## Phosphorylation sites in Saccharomyces cerevisiae during exponential growth, 8-day starvation and heat shock, with and without PKA inhibition (1 to 118 of 3324)

Baker's yeast grown in synthetic defined medium was sampled in three states: exponential growth, after eight days of starvation, and after heat shock. Each state was sampled either untreated or treated with an inhibitor of protein kinase A. PKA is the cAMP-dependent kinase that signals nutrient availability, promoting growth and glycolysis while holding back stress and stationary-phase programmes. Phosphopeptides were enriched on titanium dioxide and measured by label-free mass spectrometry.

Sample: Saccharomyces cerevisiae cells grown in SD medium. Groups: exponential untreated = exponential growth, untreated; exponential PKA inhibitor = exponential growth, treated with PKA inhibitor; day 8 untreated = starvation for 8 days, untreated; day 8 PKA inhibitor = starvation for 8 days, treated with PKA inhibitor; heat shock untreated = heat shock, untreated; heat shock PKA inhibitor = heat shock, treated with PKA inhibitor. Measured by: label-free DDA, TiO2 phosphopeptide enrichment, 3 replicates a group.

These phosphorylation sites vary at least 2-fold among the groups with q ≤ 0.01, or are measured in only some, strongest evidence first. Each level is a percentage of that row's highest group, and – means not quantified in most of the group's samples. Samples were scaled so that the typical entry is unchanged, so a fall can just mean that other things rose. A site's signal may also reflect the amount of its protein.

PBI2 T74 (Protease B inhibitor 2) [P0CT04]: exponential untreated = <1, exponential PKA inhibitor = <1, day 8 untreated = 100, day 8 PKA inhibitor = 69, heat shock untreated = 1, heat shock PKA inhibitor = 2; HSP30 T331 (30 kDa heat shock protein) [P25619]: exponential untreated = <1, exponential PKA inhibitor = <1, day 8 untreated = 100, day 8 PKA inhibitor = 51, heat shock untreated = 3, heat shock PKA inhibitor = 2; WTM1 T10 (Transcriptional modulator WTM1) [Q12363]: exponential untreated = –, exponential PKA inhibitor = <1, day 8 untreated = 100, day 8 PKA inhibitor = 85, heat shock untreated = <1, heat shock PKA inhibitor = <1; TSL1 T247 (Trehalose synthase complex regulatory subunit TSL1) [P38427]: exponential untreated = –, exponential PKA inhibitor = <1, day 8 untreated = 100, day 8 PKA inhibitor = 55, heat shock untreated = <1, heat shock PKA inhibitor = <1; HSP26 S211 (Heat shock protein 26) [P15992]: exponential untreated = <1, exponential PKA inhibitor = –, day 8 untreated = 81, day 8 PKA inhibitor = 100, heat shock untreated = 6, heat shock PKA inhibitor = 4; GNP1 S29 (High-affinity glutamine permease) [P48813]: exponential untreated = 100, exponential PKA inhibitor = 26, day 8 untreated = <1, day 8 PKA inhibitor = –, heat shock untreated = 52, heat shock PKA inhibitor = 11; SKG6 S251 (Protein SKG6) [P32900]: exponential untreated = 100, exponential PKA inhibitor = 86, day 8 untreated = <1, day 8 PKA inhibitor = 2, heat shock untreated = 63, heat shock PKA inhibitor = 33; HSP26 T42 (Heat shock protein 26) [P15992]: exponential untreated = <1, exponential PKA inhibitor = <1, day 8 untreated = 47, day 8 PKA inhibitor = 100, heat shock untreated = 1, heat shock PKA inhibitor = 7; PFK2 S163 (ATP-dependent 6-phosphofructokinase subunit beta) [P16862]: exponential untreated = 1, exponential PKA inhibitor = 1, day 8 untreated = 100, day 8 PKA inhibitor = 30, heat shock untreated = 2, heat shock PKA inhibitor = 1; TPO4 T606 (Polyamine transporter 4) [Q12256]: exponential untreated = 36, exponential PKA inhibitor = 38, day 8 untreated = 2, day 8 PKA inhibitor = <1, heat shock untreated = 100, heat shock PKA inhibitor = 83; AMS1 S68 (Alpha-mannosidase) [P22855]: exponential untreated = –, exponential PKA inhibitor = –, day 8 untreated = 51, day 8 PKA inhibitor = 100, heat shock untreated = <1, heat shock PKA inhibitor = 2; HSP26 S208 (Heat shock protein 26) [P15992]: exponential untreated = <1, exponential PKA inhibitor = –, day 8 untreated = 100, day 8 PKA inhibitor = 65, heat shock untreated = 7, heat shock PKA inhibitor = 7; YPR172W T101 (Pyridoxamine 5'-phosphate oxidase homolog) [Q06608]: exponential untreated = 1, exponential PKA inhibitor = 3, day 8 untreated = 88, day 8 PKA inhibitor = 100, heat shock untreated = 3, heat shock PKA inhibitor = 9; GNP1 T127 (High-affinity glutamine permease) [P48813]: exponential untreated = 100, exponential PKA inhibitor = 35, day 8 untreated = <1, day 8 PKA inhibitor = –, heat shock untreated = 80, heat shock PKA inhibitor = 21; ARP4 T338 (Actin-related protein 4) [P80428]: exponential untreated = <1, exponential PKA inhibitor = <1, day 8 untreated = 100, day 8 PKA inhibitor = 46, heat shock untreated = 4, heat shock PKA inhibitor = 3; GSY2 S651 (Glycogen [starch] synthase isoform 2) [P27472]: exponential untreated = 2, exponential PKA inhibitor = 1, day 8 untreated = 100, day 8 PKA inhibitor = 33, heat shock untreated = 5, heat shock PKA inhibitor = 6; RPL6A S12 (Large ribosomal subunit protein eL6A) [Q02326]: exponential untreated = 2, exponential PKA inhibitor = 1, day 8 untreated = 100, day 8 PKA inhibitor = 35, heat shock untreated = 3, heat shock PKA inhibitor = 3; NVJ1 S156 (Nucleus-vacuole junction protein 1) [P38881]: exponential untreated = <1, exponential PKA inhibitor = 1, day 8 untreated = 100, day 8 PKA inhibitor = 89, heat shock untreated = 7, heat shock PKA inhibitor = 5; TCB1 S45 (Tricalbin-1) [Q12466]: exponential untreated = <1, exponential PKA inhibitor = –, day 8 untreated = 100, day 8 PKA inhibitor = 68, heat shock untreated = <1, heat shock PKA inhibitor = <1; TY1B-PL T1006 (Transposon Ty1-PL Gag-Pol polyprotein) [Q12414]: exponential untreated = 40, exponential PKA inhibitor = 60, day 8 untreated = 8, day 8 PKA inhibitor = 1, heat shock untreated = 79, heat shock PKA inhibitor = 100.
VMA2 S511 (V-type proton ATPase subunit B) [P16140]: exponential untreated = 2, exponential PKA inhibitor = 4, day 8 untreated = 100, day 8 PKA inhibitor = 79, heat shock untreated = 5, heat shock PKA inhibitor = 3; HRK1 S472 (Serine/threonine-protein kinase HRK1) [Q08732]: exponential untreated = 1, exponential PKA inhibitor = <1, day 8 untreated = 100, day 8 PKA inhibitor = 50, heat shock untreated = 6, heat shock PKA inhibitor = 5; YEF3 T972 (Elongation factor 3A) [P16521]: exponential untreated = 4, exponential PKA inhibitor = 4, day 8 untreated = 7, day 8 PKA inhibitor = 2, heat shock untreated = 100, heat shock PKA inhibitor = 36; EDE1 S931 (EH domain-containing and endocytosis protein 1) [P34216]: exponential untreated = 2, exponential PKA inhibitor = 4, day 8 untreated = 100, day 8 PKA inhibitor = 56, heat shock untreated = 5, heat shock PKA inhibitor = 7; YRO2 S290 (Protein YRO2) [P38079]: exponential untreated = –, exponential PKA inhibitor = –, day 8 untreated = 100, day 8 PKA inhibitor = 21, heat shock untreated = <1, heat shock PKA inhibitor = <1; TPO4 T608 (Polyamine transporter 4) [Q12256]: exponential untreated = 34, exponential PKA inhibitor = 38, day 8 untreated = 7, day 8 PKA inhibitor = 1, heat shock untreated = 100, heat shock PKA inhibitor = 84; ACE2 S253 (Metallothionein expression activator) [P21192]: exponential untreated = 80, exponential PKA inhibitor = 100, day 8 untreated = 3, day 8 PKA inhibitor = 8, heat shock untreated = 47, heat shock PKA inhibitor = 31; GNP1 S124 (High-affinity glutamine permease) [P48813]: exponential untreated = 100, exponential PKA inhibitor = 34, day 8 untreated = 1, day 8 PKA inhibitor = –, heat shock untreated = 88, heat shock PKA inhibitor = 20; SPG4 S60 (Stationary phase protein 4) [Q04438]: exponential untreated = –, exponential PKA inhibitor = 1, day 8 untreated = 22, day 8 PKA inhibitor = 100, heat shock untreated = <1, heat shock PKA inhibitor = 8; PDR16 T350 (Phosphatidylinositol transfer protein PDR16) [P53860]: exponential untreated = 2, exponential PKA inhibitor = 6, day 8 untreated = 68, day 8 PKA inhibitor = 100, heat shock untreated = 12, heat shock PKA inhibitor = 16; DCS2 S63 (Inactive diphosphatase DCS2) [Q12123]: exponential untreated = –, exponential PKA inhibitor = <1, day 8 untreated = 86, day 8 PKA inhibitor = 100, heat shock untreated = 2, heat shock PKA inhibitor = 3; ACE2 S249 (Metallothionein expression activator) [P21192]: exponential untreated = 80, exponential PKA inhibitor = 100, day 8 untreated = 3, day 8 PKA inhibitor = 8, heat shock untreated = 47, heat shock PKA inhibitor = 32; TPO4 S602 (Polyamine transporter 4) [Q12256]: exponential untreated = 29, exponential PKA inhibitor = 30, day 8 untreated = –, day 8 PKA inhibitor = 1, heat shock untreated = 100, heat shock PKA inhibitor = 90; STM1 S118 (Suppressor protein STM1) [P39015]: exponential untreated = 2, exponential PKA inhibitor = <1, day 8 untreated = 100, day 8 PKA inhibitor = 81, heat shock untreated = 3, heat shock PKA inhibitor = 4; DCS2 S60 (Inactive diphosphatase DCS2) [Q12123]: exponential untreated = –, exponential PKA inhibitor = <1, day 8 untreated = 51, day 8 PKA inhibitor = 100, heat shock untreated = 2, heat shock PKA inhibitor = 3; ALE1 S605 (Lysophospholipid acyltransferase) [Q08548]: exponential untreated = 63, exponential PKA inhibitor = 70, day 8 untreated = 2, day 8 PKA inhibitor = 4, heat shock untreated = 100, heat shock PKA inhibitor = 72; YRO2 S343 (Protein YRO2) [P38079]: exponential untreated = 1, exponential PKA inhibitor = <1, day 8 untreated = 100, day 8 PKA inhibitor = 42, heat shock untreated = 5, heat shock PKA inhibitor = 4; PCK1 T444 and/or T447 (Phosphoenolpyruvate carboxykinase (ATP)) [P10963]: exponential untreated = 1, exponential PKA inhibitor = 1, day 8 untreated = 100, day 8 PKA inhibitor = 64, heat shock untreated = 22, heat shock PKA inhibitor = –; SEC21 T638 (Coatomer subunit gamma) [P32074]: exponential untreated = 2, exponential PKA inhibitor = 3, day 8 untreated = 100, day 8 PKA inhibitor = 54, heat shock untreated = 2, heat shock PKA inhibitor = 3; YPT1 S174 (GTP-binding protein YPT1) [P01123]: exponential untreated = 1, exponential PKA inhibitor = <1, day 8 untreated = 100, day 8 PKA inhibitor = 23, heat shock untreated = 2, heat shock PKA inhibitor = <1.
IGD1 S83 (Inhibitor of glycogen debranching 1) [P43598]: exponential untreated = 2, exponential PKA inhibitor = 2, day 8 untreated = 32, day 8 PKA inhibitor = 100, heat shock untreated = 5, heat shock PKA inhibitor = 18; SLA2 S308 (Protein SLA2) [P33338]: exponential untreated = 100, exponential PKA inhibitor = 25, day 8 untreated = –, day 8 PKA inhibitor = <1, heat shock untreated = 22, heat shock PKA inhibitor = 16; TY1B-PL S960 (Transposon Ty1-PL Gag-Pol polyprotein) [Q12414]: exponential untreated = 49, exponential PKA inhibitor = 35, day 8 untreated = 5, day 8 PKA inhibitor = 2, heat shock untreated = 92, heat shock PKA inhibitor = 100; HSP42 S205 (Heat shock protein 42) [Q12329]: exponential untreated = –, exponential PKA inhibitor = –, day 8 untreated = 78, day 8 PKA inhibitor = 100, heat shock untreated = 1, heat shock PKA inhibitor = –; GIP2 T198 (GLC7-interacting protein 2) [P40036]: exponential untreated = 4, exponential PKA inhibitor = 2, day 8 untreated = 19, day 8 PKA inhibitor = 100, heat shock untreated = 6, heat shock PKA inhibitor = 8; GAC1 S60 (Serine/threonine-protein phosphatase 1 regulatory subunit GAC1) [P28006]: exponential untreated = –, exponential PKA inhibitor = 6, day 8 untreated = 100, day 8 PKA inhibitor = 59, heat shock untreated = 2, heat shock PKA inhibitor = 4; YRO2 S296 (Protein YRO2) [P38079]: exponential untreated = <1, exponential PKA inhibitor = –, day 8 untreated = 100, day 8 PKA inhibitor = 9, heat shock untreated = 2, heat shock PKA inhibitor = 2; AVT1 S58 (Vacuolar amino acid transporter 1) [P47082]: exponential untreated = 4, exponential PKA inhibitor = 5, day 8 untreated = 1, day 8 PKA inhibitor = –, heat shock untreated = 99, heat shock PKA inhibitor = 100; GSY2 S467 (Glycogen [starch] synthase isoform 2) [P27472]: exponential untreated = 3, exponential PKA inhibitor = 6, day 8 untreated = 100, day 8 PKA inhibitor = 45, heat shock untreated = 7, heat shock PKA inhibitor = 7; ELO2 S338 (Fatty acid elongase 2) [P25358]: exponential untreated = 100, exponential PKA inhibitor = 55, day 8 untreated = 2, day 8 PKA inhibitor = 7, heat shock untreated = 89, heat shock PKA inhibitor = 91; HBT1 T997 (Protein HBT1) [Q07653]: exponential untreated = 1, exponential PKA inhibitor = –, day 8 untreated = 100, day 8 PKA inhibitor = 19, heat shock untreated = <1, heat shock PKA inhibitor = 2; HBT1 S303 (Protein HBT1) [Q07653]: exponential untreated = 3, exponential PKA inhibitor = 14, day 8 untreated = 87, day 8 PKA inhibitor = 100, heat shock untreated = 10, heat shock PKA inhibitor = 59; YSP2 S13 (Membrane-anchored lipid-binding protein YSP2) [Q06681]: exponential untreated = 42, exponential PKA inhibitor = 27, day 8 untreated = 2, day 8 PKA inhibitor = 22, heat shock untreated = 60, heat shock PKA inhibitor = 100; GIN4 S460 (Serine/threonine-protein kinase GIN4) [Q12263]: exponential untreated = 100, exponential PKA inhibitor = 59, day 8 untreated = –, day 8 PKA inhibitor = 1, heat shock untreated = 25, heat shock PKA inhibitor = 17; HBT1 S983 (Protein HBT1) [Q07653]: exponential untreated = –, exponential PKA inhibitor = <1, day 8 untreated = 100, day 8 PKA inhibitor = 43, heat shock untreated = 1, heat shock PKA inhibitor = 7; TWF1 S308 (Twinfilin-1) [P53250]: exponential untreated = –, exponential PKA inhibitor = 1, day 8 untreated = 100, day 8 PKA inhibitor = 26, heat shock untreated = 4, heat shock PKA inhibitor = 3; CDC28 Y19 (Cyclin-dependent kinase 1) [P00546]: exponential untreated = 88, exponential PKA inhibitor = 58, day 8 untreated = 2, day 8 PKA inhibitor = 8, heat shock untreated = 100, heat shock PKA inhibitor = 56; YLR257W S197 (Uncharacterized protein YLR257W) [Q06146]: exponential untreated = 100, exponential PKA inhibitor = 8, day 8 untreated = 9, day 8 PKA inhibitor = 5, heat shock untreated = 39, heat shock PKA inhibitor = 2; CYR1 S554 (Adenylate cyclase) [P08678]: exponential untreated = –, exponential PKA inhibitor = 1, day 8 untreated = 38, day 8 PKA inhibitor = 100, heat shock untreated = –, heat shock PKA inhibitor = –; PTK2 S775 (Serine/threonine-protein kinase PTK2/STK2) [P47116]: exponential untreated = 3, exponential PKA inhibitor = 6, day 8 untreated = 100, day 8 PKA inhibitor = 40, heat shock untreated = 3, heat shock PKA inhibitor = 4.
PST2 S175 (Protoplast secreted protein 2) [Q12335]: exponential untreated = 2, exponential PKA inhibitor = 4, day 8 untreated = 100, day 8 PKA inhibitor = 49, heat shock untreated = 12, heat shock PKA inhibitor = 18; PIL1 S41 (Sphingolipid long chain base-responsive protein PIL1) [P53252]: exponential untreated = 3, exponential PKA inhibitor = 5, day 8 untreated = 72, day 8 PKA inhibitor = 100, heat shock untreated = 8, heat shock PKA inhibitor = 15; TSL1 T142 (Trehalose synthase complex regulatory subunit TSL1) [P38427]: exponential untreated = –, exponential PKA inhibitor = 13, day 8 untreated = 45, day 8 PKA inhibitor = 100, heat shock untreated = 2, heat shock PKA inhibitor = –; CHS5 S579 (Chitin biosynthesis protein CHS5) [Q12114]: exponential untreated = 8, exponential PKA inhibitor = 9, day 8 untreated = 72, day 8 PKA inhibitor = 100, heat shock untreated = 6, heat shock PKA inhibitor = 4; ABP1 S365 (Actin-binding protein) [P15891]: exponential untreated = 2, exponential PKA inhibitor = 2, day 8 untreated = 44, day 8 PKA inhibitor = 100, heat shock untreated = 6, heat shock PKA inhibitor = 7; PFK2 T152 (ATP-dependent 6-phosphofructokinase subunit beta) [P16862]: exponential untreated = –, exponential PKA inhibitor = –, day 8 untreated = 62, day 8 PKA inhibitor = 100, heat shock untreated = 2, heat shock PKA inhibitor = –; CAP2 S268 (F-actin-capping protein subunit beta) [P13517]: exponential untreated = –, exponential PKA inhibitor = –, day 8 untreated = 100, day 8 PKA inhibitor = 70, heat shock untreated = 2, heat shock PKA inhibitor = 2; HBT1 S146 (Protein HBT1) [Q07653]: exponential untreated = –, exponential PKA inhibitor = –, day 8 untreated = 39, day 8 PKA inhibitor = 100, heat shock untreated = 1, heat shock PKA inhibitor = 3; HBT1 S301 (Protein HBT1) [Q07653]: exponential untreated = –, exponential PKA inhibitor = 2, day 8 untreated = 38, day 8 PKA inhibitor = 100, heat shock untreated = 3, heat shock PKA inhibitor = 12; YLR257W S200 (Uncharacterized protein YLR257W) [Q06146]: exponential untreated = 100, exponential PKA inhibitor = 9, day 8 untreated = 2, day 8 PKA inhibitor = 2, heat shock untreated = 33, heat shock PKA inhibitor = –; SEG1 S895 (Eisosome protein SEG1) [Q04279]: exponential untreated = 100, exponential PKA inhibitor = 49, day 8 untreated = 2, day 8 PKA inhibitor = 4, heat shock untreated = 6, heat shock PKA inhibitor = 7; CRN1 S573 (Coronin-like protein) [Q06440]: exponential untreated = –, exponential PKA inhibitor = 4, day 8 untreated = 86, day 8 PKA inhibitor = 100, heat shock untreated = 3, heat shock PKA inhibitor = 1; STE20 S562 (Serine/threonine-protein kinase STE20) [Q03497]: exponential untreated = 100, exponential PKA inhibitor = 39, day 8 untreated = 3, day 8 PKA inhibitor = 11, heat shock untreated = 29, heat shock PKA inhibitor = 11; BOI1 S209 (BEM1-interacting protein 1) [P38041]: exponential untreated = 83, exponential PKA inhibitor = 100, day 8 untreated = 2, day 8 PKA inhibitor = 3, heat shock untreated = 25, heat shock PKA inhibitor = 21; TPO1 S76 (Polyamine transporter 1) [Q07824]: exponential untreated = 37, exponential PKA inhibitor = 100, day 8 untreated = –, day 8 PKA inhibitor = 1, heat shock untreated = 18, heat shock PKA inhibitor = 11; TMT1 S84 (Trans-aconitate 3-methyltransferase) [P32643]: exponential untreated = –, exponential PKA inhibitor = 2, day 8 untreated = 100, day 8 PKA inhibitor = 64, heat shock untreated = 2, heat shock PKA inhibitor = –; TPO1 S72 (Polyamine transporter 1) [Q07824]: exponential untreated = 36, exponential PKA inhibitor = 100, day 8 untreated = –, day 8 PKA inhibitor = 2, heat shock untreated = 17, heat shock PKA inhibitor = 10; PYC2 S513 (Pyruvate carboxylase 2) [P32327]: exponential untreated = –, exponential PKA inhibitor = 2, day 8 untreated = 100, day 8 PKA inhibitor = 14, heat shock untreated = 3, heat shock PKA inhibitor = 2; YPT1 S172 (GTP-binding protein YPT1) [P01123]: exponential untreated = –, exponential PKA inhibitor = 1, day 8 untreated = 100, day 8 PKA inhibitor = 13, heat shock untreated = 2, heat shock PKA inhibitor = 4; AVT1 S50 (Vacuolar amino acid transporter 1) [P47082]: exponential untreated = 10, exponential PKA inhibitor = 3, day 8 untreated = 1, day 8 PKA inhibitor = –, heat shock untreated = 91, heat shock PKA inhibitor = 100.
CRN1 T575 (Coronin-like protein) [Q06440]: exponential untreated = 7, exponential PKA inhibitor = 7, day 8 untreated = 100, day 8 PKA inhibitor = 72, heat shock untreated = 7, heat shock PKA inhibitor = 5; PFK26 S667 (6-phosphofructo-2-kinase 1) [P40433]: exponential untreated = <1, exponential PKA inhibitor = 2, day 8 untreated = 99, day 8 PKA inhibitor = 100, heat shock untreated = –, heat shock PKA inhibitor = 3; HSP42 S182 (Heat shock protein 42) [Q12329]: exponential untreated = –, exponential PKA inhibitor = –, day 8 untreated = 24, day 8 PKA inhibitor = 100, heat shock untreated = –, heat shock PKA inhibitor = 1; CUB1 S161 (Cu(2+) suppressing and bleomycin sensitive protein 1) [Q08977]: exponential untreated = 3, exponential PKA inhibitor = 2, day 8 untreated = 100, day 8 PKA inhibitor = 98, heat shock untreated = 3, heat shock PKA inhibitor = 2; YRO2 S293 (Protein YRO2) [P38079]: exponential untreated = 4, exponential PKA inhibitor = 4, day 8 untreated = 100, day 8 PKA inhibitor = 18, heat shock untreated = 6, heat shock PKA inhibitor = 5; TY1B-PL T422 (Transposon Ty1-PL Gag-Pol polyprotein) [Q12414]: exponential untreated = 3, exponential PKA inhibitor = 3, day 8 untreated = 100, day 8 PKA inhibitor = 19, heat shock untreated = 4, heat shock PKA inhibitor = 3; GPD2 S75 (Glycerol-3-phosphate dehydrogenase [NAD(+)] 2, mitochondrial) [P41911]: exponential untreated = 100, exponential PKA inhibitor = 79, day 8 untreated = 2, day 8 PKA inhibitor = 24, heat shock untreated = 58, heat shock PKA inhibitor = 43; HSP12 S97 (12 kDa heat shock protein) [P22943]: exponential untreated = 2, exponential PKA inhibitor = –, day 8 untreated = 95, day 8 PKA inhibitor = 100, heat shock untreated = 4, heat shock PKA inhibitor = 14; RPH1 S668 (DNA damage-responsive transcriptional repressor RPH1) [P39956]: exponential untreated = –, exponential PKA inhibitor = 4, day 8 untreated = 100, day 8 PKA inhibitor = 89, heat shock untreated = 2, heat shock PKA inhibitor = 5; NUP60 T460 (Nucleoporin NUP60) [P39705]: exponential untreated = 93, exponential PKA inhibitor = 62, day 8 untreated = 34, day 8 PKA inhibitor = 3, heat shock untreated = 100, heat shock PKA inhibitor = 45; NCL1 T426 (Multisite-specific tRNA:(cytosine-C(5))-methyltransferase) [P38205]: exponential untreated = 4, exponential PKA inhibitor = –, day 8 untreated = 100, day 8 PKA inhibitor = 73, heat shock untreated = 2, heat shock PKA inhibitor = –; SPA2 S599 (Protein SPA2) [P23201]: exponential untreated = 76, exponential PKA inhibitor = 74, day 8 untreated = 3, day 8 PKA inhibitor = 12, heat shock untreated = 100, heat shock PKA inhibitor = 65; CYR1 S562 (Adenylate cyclase) [P08678]: exponential untreated = 3, exponential PKA inhibitor = 9, day 8 untreated = 42, day 8 PKA inhibitor = 100, heat shock untreated = 18, heat shock PKA inhibitor = 29; NUP159 S819 (Nucleoporin NUP159) [P40477]: exponential untreated = 100, exponential PKA inhibitor = 94, day 8 untreated = 4, day 8 PKA inhibitor = 11, heat shock untreated = 70, heat shock PKA inhibitor = 53; MCK1 Y199 (Protein kinase MCK1) [P21965]: exponential untreated = 4, exponential PKA inhibitor = 5, day 8 untreated = 100, day 8 PKA inhibitor = 42, heat shock untreated = 4, heat shock PKA inhibitor = 3; HOS3 S533 (Histone deacetylase HOS3) [Q02959]: exponential untreated = 3, exponential PKA inhibitor = 1, day 8 untreated = 100, day 8 PKA inhibitor = 31, heat shock untreated = 6, heat shock PKA inhibitor = 3; RPN8 T327 (26S proteasome regulatory subunit RPN8) [Q08723]: exponential untreated = 5, exponential PKA inhibitor = 7, day 8 untreated = 100, day 8 PKA inhibitor = 53, heat shock untreated = 3, heat shock PKA inhibitor = 4; VMA2 S515 (V-type proton ATPase subunit B) [P16140]: exponential untreated = 4, exponential PKA inhibitor = 8, day 8 untreated = 32, day 8 PKA inhibitor = 100, heat shock untreated = 13, heat shock PKA inhibitor = 12; TPO1 T69 (Polyamine transporter 1) [Q07824]: exponential untreated = 35, exponential PKA inhibitor = 100, day 8 untreated = –, day 8 PKA inhibitor = 2, heat shock untreated = 17, heat shock PKA inhibitor = 12; SEG1 S898 (Eisosome protein SEG1) [Q04279]: exponential untreated = 100, exponential PKA inhibitor = 47, day 8 untreated = 3, day 8 PKA inhibitor = 5, heat shock untreated = 7, heat shock PKA inhibitor = 6.
REG1 S980 (Resistance to glucose repression protein 1) [Q00816]: exponential untreated = –, exponential PKA inhibitor = 5, day 8 untreated = 100, day 8 PKA inhibitor = 87, heat shock untreated = 2, heat shock PKA inhibitor = 2; BOI1 S206 (BEM1-interacting protein 1) [P38041]: exponential untreated = 80, exponential PKA inhibitor = 100, day 8 untreated = –, day 8 PKA inhibitor = 4, heat shock untreated = 21, heat shock PKA inhibitor = 18; MRS6 S470 (Rab proteins geranylgeranyltransferase component A) [P32864]: exponential untreated = 100, exponential PKA inhibitor = 35, day 8 untreated = 2, day 8 PKA inhibitor = 7, heat shock untreated = 15, heat shock PKA inhibitor = 28; VID27 S170 (Vacuolar import and degradation protein 27) [P40157]: exponential untreated = 1, exponential PKA inhibitor = –, day 8 untreated = 100, day 8 PKA inhibitor = 64, heat shock untreated = 21, heat shock PKA inhibitor = 13; DCS2 T64 (Inactive diphosphatase DCS2) [Q12123]: exponential untreated = 4, exponential PKA inhibitor = 14, day 8 untreated = 100, day 8 PKA inhibitor = 63, heat shock untreated = 8, heat shock PKA inhibitor = 21; FLC1 S771 (Flavin carrier protein 1) [Q08967]: exponential untreated = 100, exponential PKA inhibitor = 54, day 8 untreated = 3, day 8 PKA inhibitor = –, heat shock untreated = 86, heat shock PKA inhibitor = 58; MXR1 S58 (Peptide methionine sulfoxide reductase) [P40029]: exponential untreated = –, exponential PKA inhibitor = –, day 8 untreated = 100, day 8 PKA inhibitor = 98, heat shock untreated = 2, heat shock PKA inhibitor = –; ACE2 S709 (Metallothionein expression activator) [P21192]: exponential untreated = 75, exponential PKA inhibitor = 83, day 8 untreated = 4, day 8 PKA inhibitor = 11, heat shock untreated = 84, heat shock PKA inhibitor = 100; SSE2 S35 (Heat shock protein homolog SSE2) [P32590]: exponential untreated = 3, exponential PKA inhibitor = 7, day 8 untreated = 100, day 8 PKA inhibitor = 71, heat shock untreated = 33, heat shock PKA inhibitor = –; TY1B-PL S404 (Transposon Ty1-PL Gag-Pol polyprotein) [Q12414]: exponential untreated = 94, exponential PKA inhibitor = 91, day 8 untreated = 15, day 8 PKA inhibitor = 3, heat shock untreated = 95, heat shock PKA inhibitor = 100; GPA2 S119 (Guanine nucleotide-binding protein alpha-2 subunit) [P10823]: exponential untreated = 2, exponential PKA inhibitor = –, day 8 untreated = 100, day 8 PKA inhibitor = 66, heat shock untreated = 2, heat shock PKA inhibitor = –; ABP1 S313 (Actin-binding protein) [P15891]: exponential untreated = 4, exponential PKA inhibitor = 13, day 8 untreated = 38, day 8 PKA inhibitor = 100, heat shock untreated = 11, heat shock PKA inhibitor = 20; TOD6 S226 (Transcriptional regulatory protein TOD6) [P34219]: exponential untreated = 100, exponential PKA inhibitor = 4, day 8 untreated = 2, day 8 PKA inhibitor = –, heat shock untreated = 6, heat shock PKA inhibitor = 3; HXT5 S55 (Probable glucose transporter HXT5) [P38695]: exponential untreated = –, exponential PKA inhibitor = –, day 8 untreated = 83, day 8 PKA inhibitor = 100, heat shock untreated = –, heat shock PKA inhibitor = 2; NOT3 S544 (General negative regulator of transcription subunit 3) [P06102]: exponential untreated = –, exponential PKA inhibitor = –, day 8 untreated = 48, day 8 PKA inhibitor = 100, heat shock untreated = 2, heat shock PKA inhibitor = 2; INP53 T988 (Polyphosphatidylinositol phosphatase INP53) [Q12271]: exponential untreated = 4, exponential PKA inhibitor = 6, day 8 untreated = 100, day 8 PKA inhibitor = 50, heat shock untreated = 4, heat shock PKA inhibitor = 4; MLP1 T337 (Protein MLP1) [Q02455]: exponential untreated = 1, exponential PKA inhibitor = 2, day 8 untreated = 100, day 8 PKA inhibitor = 76, heat shock untreated = 7, heat shock PKA inhibitor = 9; FPS1 T168 (Glycerol uptake/efflux facilitator protein) [P23900]: exponential untreated = 70, exponential PKA inhibitor = 58, day 8 untreated = 4, day 8 PKA inhibitor = 22, heat shock untreated = 100, heat shock PKA inhibitor = 55.

Sites on proteins typical of stationary phase reach their highest levels in the day-8 samples. These include the heat shock proteins HSP26 and HSP30, the trehalose synthase subunit TSL1, glycogen synthase GSY2, SPG4 and PBI2. Sites on the glutamine permease GNP1 instead peak in untreated exponential cells and are lower in inhibitor-treated exponential cells.